Saccharomyces cerevisiae proteome during glucose starvation with and without respiration block or heat-shock preconditioning [1-296 of 592]

Haploid budding yeast growing in glucose medium were shifted into glucose-free medium for 1 h or 20 h, the route into quiescence. Antimycin A, which inhibits respiratory complex III, was added to some cultures to block respiration during starvation. Other cultures were first given a brief heat shock, which triggers the Msn2/4-driven environmental stress response before glucose is removed. This design asks which parts of the starvation program need respiration and which a prior stress response can supply.

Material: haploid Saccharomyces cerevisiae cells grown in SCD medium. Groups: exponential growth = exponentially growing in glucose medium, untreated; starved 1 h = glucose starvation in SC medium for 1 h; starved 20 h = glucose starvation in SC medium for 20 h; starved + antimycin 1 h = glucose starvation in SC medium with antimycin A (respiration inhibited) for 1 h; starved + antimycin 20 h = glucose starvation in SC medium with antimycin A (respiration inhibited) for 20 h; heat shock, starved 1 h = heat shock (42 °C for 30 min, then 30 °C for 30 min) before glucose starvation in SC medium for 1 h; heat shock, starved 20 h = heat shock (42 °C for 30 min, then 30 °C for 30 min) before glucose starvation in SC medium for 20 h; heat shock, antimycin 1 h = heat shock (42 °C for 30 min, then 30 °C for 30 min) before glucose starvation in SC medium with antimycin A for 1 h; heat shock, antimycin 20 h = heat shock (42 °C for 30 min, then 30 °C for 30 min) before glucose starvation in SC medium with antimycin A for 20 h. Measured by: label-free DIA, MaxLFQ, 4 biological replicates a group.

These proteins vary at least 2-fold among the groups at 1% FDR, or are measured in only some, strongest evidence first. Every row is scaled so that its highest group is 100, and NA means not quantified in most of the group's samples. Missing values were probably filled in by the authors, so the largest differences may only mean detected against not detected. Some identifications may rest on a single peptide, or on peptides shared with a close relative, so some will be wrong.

gene,exponential growth,starved 1 h,starved 20 h,starved + antimycin 1 h,starved + antimycin 20 h,"heat shock, starved 1 h","heat shock, starved 20 h","heat shock, antimycin 1 h","heat shock, antimycin 20 h"
YNL194C,3,2,26,1,<1,19,100,7,8
SSA4,11,2,3,1,<1,87,100,64,73
ADY2,<1,<1,32,<1,<1,2,100,<1,<1
CTA1,2,1,38,1,2,5,100,1,1
GRE1,<1,2,32,1,<1,7,100,1,1
HSP30,1,6,21,2,2,52,100,72,66
FMP45,4,3,19,2,2,61,100,34,31
ALD3,12,7,7,4,5,100,80,78,81
ACS1,5,2,49,2,3,8,100,4,4
HSP26,10,3,7,2,2,100,97,74,78
HSP104,19,12,17,10,9,87,100,100,94
NQM1,15,7,35,6,6,25,100,14,16
ITR1,49,75,26,100,100,11,5,26,22
ICL1,4,4,36,3,4,12,100,4,4
HXT5,4,3,43,3,2,18,100,11,14
ATO2,7,4,64,6,8,24,100,8,3
HBT1,8,5,23,4,5,13,100,5,6
PCK1,2,1,27,<1,1,3,100,<1,3
MDH2,13,12,71,10,10,16,100,10,11
AAH1,100,59,10,65,49,69,7,62,43
SPG4,<1,1,35,<1,<1,9,100,<1,1
YAT2,7,8,52,7,7,12,100,6,8
CTT1,13,12,15,9,9,100,93,66,68
TMA10,2,19,90,2,1,29,100,6,7
MLS1,5,4,41,4,4,7,100,5,5
AIM17,10,13,79,9,7,40,100,28,30
ECI1,7,8,60,8,9,12,100,10,10
SPS19,7,8,91,7,5,15,100,17,14
PAI3,5,4,30,3,3,24,100,8,10
HSP12,10,5,24,3,6,68,100,34,39
YNL195C,4,3,34,4,4,19,100,4,6
HSP78,22,20,24,18,17,87,100,100,97
YNR034W-A,35,12,45,5,6,100,89,45,64
ALD4,18,13,56,10,12,29,100,15,16
LEE1,6,8,36,4,4,14,100,5,6
FAA2,9,10,55,8,11,13,100,11,12
SPG1,4,3,61,4,6,14,100,5,4
TKL2,15,10,19,12,10,100,75,60,63
IGD1,9,7,32,6,6,43,100,17,20
FOX2,7,7,58,10,7,11,100,8,7
FMP16,9,6,15,7,9,48,100,24,28
RGI1,12,12,47,7,10,76,100,62,76
CYC7,16,11,27,9,9,73,100,35,42
HSP42,21,12,18,14,13,66,75,100,93
PGM2,20,15,18,10,17,100,79,55,63
OM45,15,10,38,9,10,28,100,18,18
ICL2,10,10,56,8,11,13,100,18,17
IDP2,4,4,48,4,5,11,100,4,6
PIR3,4,23,12,9,10,100,29,14,16
SOL4,24,17,23,13,16,100,80,81,79
RGI2,3,3,48,4,4,11,100,5,4
STE2,100,66,38,74,78,28,9,23,28
CPA1,87,100,51,88,71,56,13,72,55
MLF3,82,28,18,80,100,17,13,47,63
STF2,16,21,32,15,14,100,97,69,77
HEM1,89,92,41,100,88,29,14,57,62
HSP82,17,17,18,16,17,82,77,96,100
GND2,13,10,15,13,11,94,83,100,95
YHR138C,10,9,21,8,11,52,100,22,23
GDH2,16,17,58,15,15,26,100,23,24
CHS3,85,93,54,100,87,52,19,72,66
ATO3,29,27,55,23,20,16,100,10,9
GRE3,18,24,23,19,22,100,100,81,86
ACH1,20,20,51,17,21,39,100,21,25
RTN2,36,23,41,16,21,73,100,48,52
BNA2,8,13,8,12,9,78,33,100,96
OYE3,19,12,20,10,18,85,100,38,55
FES1,27,24,24,18,23,100,71,93,88
BTN2,11,42,27,12,11,93,44,98,100
HIP1,74,78,21,80,100,20,8,51,41
SPE1,100,43,18,67,69,28,12,27,26
MSC1,33,19,60,18,16,46,100,40,43
TYW1,100,90,40,92,88,58,18,81,73
TMC1,10,16,21,16,18,100,45,75,78
YGR201C,15,12,26,11,17,54,100,39,37
TSL1,27,28,32,26,26,87,85,100,100
CAT8,12,17,53,18,23,36,100,16,19
OLE1,98,80,52,100,89,53,18,73,79
HSP31,36,22,24,18,22,100,97,64,69
MBR1,13,10,33,8,8,27,100,10,12
POT1,11,18,74,13,13,15,100,14,6
AMS1,27,28,39,26,27,83,100,65,71
TFS1,28,13,19,10,10,75,100,38,57
UIP4,17,10,23,16,15,65,100,39,48
CPR6,36,34,34,33,29,100,94,87,87
RTC3,19,14,22,12,15,82,100,70,92
KAR2,31,35,37,38,36,88,100,93,89
ADH2,25,12,51,17,16,15,100,8,14
GCY1,59,26,35,21,30,96,100,56,65
YGR127W,20,26,32,16,25,49,100,50,63
PDH1,24,27,91,29,25,22,100,22,24
RNR1,100,85,47,95,99,44,18,67,66
DRE2,100,58,38,77,79,47,24,70,66
CIT3,8,9,62,12,10,12,100,9,9
GLY1,89,100,58,77,68,76,18,72,57
DCS2,27,28,43,26,23,77,100,83,85
ATG8,25,32,84,31,23,72,100,60,57
UGA2,32,19,22,14,26,100,98,42,52
INA1,80,79,37,82,100,33,22,33,32
TAT1,80,100,41,95,96,38,27,53,48
BDH2,19,30,95,17,18,90,100,48,50
LCB4,93,99,54,100,96,60,28,93,80
SIS1,29,24,29,25,25,76,100,59,68
CUZ1,37,40,32,46,35,83,40,100,94
YDR262W,29,28,52,29,28,48,100,40,44
BAP3,65,81,58,100,72,16,20,25,21
YMR090W,56,29,40,26,35,93,100,69,75
CYB2,38,36,81,33,28,52,100,36,33
PUT1,25,40,100,29,37,86,84,69,61
SSA3,15,12,19,17,18,71,100,71,71
DOT6,95,61,35,90,100,44,26,64,60
PHM7,32,27,42,26,25,75,100,58,52
APJ1,21,31,31,27,16,98,67,100,88
YAT1,15,14,63,9,21,27,100,15,27
ATH1,16,14,40,15,18,30,100,25,25
GNP1,100,79,55,88,81,31,29,41,40
GLC3,46,28,35,22,34,73,100,34,43
YOR283W,87,87,64,89,74,74,31,100,89
NTH1,44,43,39,44,45,79,69,100,100
YJR096W,49,38,39,34,23,90,100,76,80
PIN3,27,23,27,19,24,100,96,53,66
OSH3,93,87,57,100,85,54,29,78,76
STR3,42,35,37,36,30,94,100,75,82
ZRT1,22,88,36,94,100,24,19,27,32
SAM3,93,98,79,100,95,42,36,49,44
UBC6,89,77,57,100,74,58,24,94,86
YGR250C,33,39,39,35,34,77,60,100,100
CAT2,19,13,62,21,12,17,100,15,13
ERG1,78,90,62,93,88,55,27,100,89
PRB1,28,37,48,34,31,75,100,47,40
YSP3,19,14,29,15,18,57,100,30,29
GPM2,35,31,31,30,24,100,68,84,77
BIO2,100,76,50,75,78,48,28,57,57
CRS5,8,3,29,2,8,25,100,13,11
SLM1,38,43,57,42,48,70,100,57,57
SCS7,91,84,57,100,82,54,29,60,70
AZF1,21,23,42,23,25,51,100,24,23
ATG19,44,55,36,71,69,58,35,100,86
YHR097C,36,37,71,35,36,45,100,26,28
IMD2,100,31,27,28,30,24,21,27,24
YDL124W,42,39,40,31,35,100,100,65,80
CPR2,57,28,21,35,32,100,65,68,59
THI20,24,35,31,35,25,82,71,100,93
TDH1,72,27,29,22,29,100,98,54,65
DUR1,52,80,55,70,60,100,31,70,53
AIM41,96,89,100,92,89,48,93,29,31
HXK1,58,44,58,37,33,88,100,74,81
YPR127W,100,39,45,34,33,72,70,75,72
TPO4,26,47,36,39,37,100,68,79,65
TMA17,23,18,28,17,27,71,100,26,34
KRE6,100,79,48,82,80,84,26,60,54
UGA1,37,41,47,32,38,100,98,60,63
CHO2,70,100,62,90,92,53,25,66,67
LIP5,96,79,66,91,100,69,35,77,89
ARO9,33,38,27,31,26,100,29,46,36
SSA1,48,30,35,30,34,94,100,58,72
POX1,25,23,69,27,23,21,100,18,26
OPI10,34,35,44,41,28,82,81,100,97
TOD6,100,64,54,77,64,46,30,55,54
GOR1,45,37,42,32,39,81,100,58,67
GRX1,36,26,37,26,28,77,100,41,52
YOR289W,32,37,38,31,30,81,79,86,100
GDB1,46,30,34,23,43,81,100,44,49
RAF1,37,40,46,38,35,82,78,100,96
ECM25,97,92,65,100,95,88,43,89,85
PST1,97,51,20,50,33,100,29,70,42
ERO1,35,43,41,44,31,84,89,100,93
CRC1,19,19,100,24,15,9,56,23,13
CCP1,41,29,42,29,30,67,100,32,40
YKL033W-A,83,100,79,98,78,59,32,77,73
YER079W,27,22,45,19,32,56,100,30,37
ZPR1,59,51,54,51,35,93,75,100,97
BAT2,42,42,69,38,31,51,100,32,32
TSA2,60,40,38,21,25,85,100,61,78
HBN1,30,40,35,35,44,100,99,69,82
SDT1,68,96,60,89,71,57,25,100,85
GLO1,43,45,41,32,45,100,86,78,77
APE1,35,40,37,27,49,94,100,51,59
IGO2,25,20,37,20,31,54,100,31,38
CIT2,38,35,87,38,45,50,100,42,40
YGL117W,50,72,55,67,89,55,21,100,89
YJL016W,74,73,42,99,74,43,27,100,81
ALD2,35,36,43,26,55,88,100,63,64
FET3,59,89,68,90,100,83,33,61,52
SER1,68,51,39,40,33,100,45,44,31
FKS1,100,94,66,92,77,48,26,58,58
PBP2,76,75,41,75,86,78,38,100,88
PRX1,59,41,59,45,47,73,100,74,75
YBL028C,73,84,66,100,53,28,26,30,39
PDI1,40,44,43,44,51,93,100,68,73
KTR6,75,100,59,100,92,57,37,73,69
ERG5,81,100,64,93,89,58,30,76,68
FCY2,100,51,23,60,69,20,37,33,31
MET10,100,77,57,79,87,59,32,76,74
HNM1,68,88,47,86,100,38,22,46,46
YGP1,64,26,23,24,39,75,100,37,44
SSD1,87,81,59,100,84,76,38,84,92
SAF1,35,35,59,36,39,45,100,50,46
JEN1,28,35,68,13,49,100,90,17,36
RNY1,39,30,43,28,39,88,100,45,56
ERG11,99,90,54,96,94,62,35,100,69
YMR196W,66,47,58,46,44,80,100,84,89
PNC1,42,39,45,40,36,95,100,85,89
YBR085C-A,30,23,30,20,24,97,100,39,70
YLR177W,38,35,35,36,36,97,100,70,69
GAD1,51,49,42,43,46,100,61,75,66
VHT1,69,83,30,96,100,49,24,33,22
PHO8,32,35,40,32,32,66,100,47,41
PRE7,38,36,36,30,43,100,86,46,62
UMP1,41,26,29,16,29,100,88,55,50
NOP4,100,84,82,95,84,63,41,80,77
SIL1,43,48,51,49,40,99,100,99,100
BAP2,66,76,39,83,100,64,39,63,61
STE5,93,81,62,100,81,53,29,68,88
MEU1,100,83,50,74,60,80,30,52,46
GCV1,71,48,58,54,45,89,98,100,99
PRE4,39,39,40,32,41,100,98,53,69
PYK2,34,42,33,33,48,100,71,56,61
YHR112C,33,35,32,26,45,100,77,53,75
THI6,28,37,34,31,51,100,78,63,63
PBI2,36,38,42,33,37,79,100,59,64
PRE2,32,34,31,28,33,100,74,53,62
SSE2,71,47,53,46,46,94,99,99,100
SCL1,40,43,39,32,48,100,82,50,62
SUC2,42,33,36,26,43,100,87,40,53
MNN1,84,93,72,100,73,59,38,68,65
MAG1,45,41,41,39,37,99,72,100,92
RIB1,87,84,57,100,79,71,39,92,98
FAT3,29,26,38,31,27,45,100,36,39
TNA1,74,77,30,86,100,32,48,61,44
FUI1,100,49,18,61,63,39,35,38,29
GPH1,93,49,48,42,59,98,100,69,82
OYE2,50,41,41,35,50,100,96,54,75
GCG1,73,81,43,84,84,72,27,100,86
PRE5,38,41,35,31,49,100,75,55,68
MET5,100,72,63,77,72,48,38,57,61
PRE10,42,39,40,31,45,100,83,51,67
CAF20,100,42,65,50,89,33,55,38,62
LYP1,98,96,44,100,97,48,38,41,42
MSN4,78,49,29,76,100,39,31,67,59
YBR053C,22,34,26,22,45,100,72,48,53
CIT1,40,50,67,39,45,58,100,46,51
SDA1,100,94,82,94,89,55,37,77,75
RAD51,97,90,54,100,90,89,38,88,94
HXT4,74,49,27,45,50,100,42,65,71
PRE6,35,40,37,33,34,100,76,51,63
MDJ1,52,53,66,56,45,82,100,95,88
ADI1,43,45,39,37,33,100,55,62,60
PRE1,34,33,33,28,42,100,81,51,57
DIA1,39,47,51,51,40,93,86,100,85
NBP35,66,74,53,72,74,80,38,100,94
FDC1,44,45,44,37,37,100,71,53,48
ECM38,54,43,28,37,26,100,71,50,34
NOG2,100,96,84,100,98,60,42,80,83
PET10,42,42,48,43,46,65,100,52,60
POL1,93,94,83,100,97,59,49,71,70
PRE9,48,35,41,32,46,100,92,45,62
KEX2,86,100,71,97,82,56,35,53,60
BNA5,35,34,33,28,45,100,73,48,59
GAT1,75,81,72,100,91,69,44,92,88
PTR2,66,82,91,87,100,41,48,29,47
YDR514C,73,90,93,100,57,45,39,56,48
PFK26,51,44,61,43,48,72,100,53,50
AIP1,37,42,39,30,47,100,72,51,58
STP4,29,48,32,59,56,53,61,93,100
UTH1,26,26,28,27,19,87,100,34,38
BNA6,30,39,29,23,44,100,67,44,56
SDS24,51,55,71,46,51,96,96,100,98
STI1,41,36,41,38,44,100,99,56,67
SHM2,70,49,45,44,32,100,57,58,57
HMX1,33,51,84,43,38,100,55,64,58
COQ1,77,92,92,100,87,56,47,73,72
RRT2,64,46,37,39,31,100,52,49,41
PUN1,40,48,46,29,39,99,100,63,60
PRC1,28,33,39,27,23,84,100,36,49
RLP7,100,85,75,94,83,58,41,82,77
FLC1,98,78,43,80,100,64,30,67,66
RNH202,100,78,71,95,84,51,27,62,57
FET4,71,96,26,100,92,48,43,51,36
GAP1,55,89,100,86,92,46,55,45,38
LYS9,36,50,47,38,51,100,81,52,64
SNZ1,73,48,61,51,56,87,89,100,94
ADD37,41,43,39,43,39,86,62,100,77
SSO2,39,44,45,38,50,58,100,35,34
YDL157C,84,80,70,89,90,53,35,100,79
IES4,57,35,42,33,39,100,83,55,59
PUP3,46,35,36,32,47,100,82,48,68
NCE103,72,57,29,65,52,100,32,78,80
ERG3,80,100,47,95,88,84,43,78,77
ATG42,72,67,47,65,37,100,75,86,48
EXG1,100,60,25,51,37,93,41,57,38
PEX11,31,44,83,37,27,30,100,46,35
NAS2,49,52,67,52,44,78,100,58,59
DIP5,100,51,35,78,80,33,25,26,27
STF1,36,42,50,31,39,79,100,52,56
MRP8,43,38,41,38,54,100,97,60,81

Chaperones and stress proteins (SSA4, HSP26, HSP104, HSP30, HSP12, CTT1) stay high in all four heat-shocked groups, with or without antimycin. Enzymes of acetate activation, the glyoxylate cycle and gluconeogenesis (ACS1, ICL1, MLS1, PCK1, MDH2) and peroxisomal catalase CTA1 rise after 20 h of starvation and peak in heat-shocked cells starved 20 h. They stay near growth levels when antimycin is present, consistent with these pathways depending on respiration.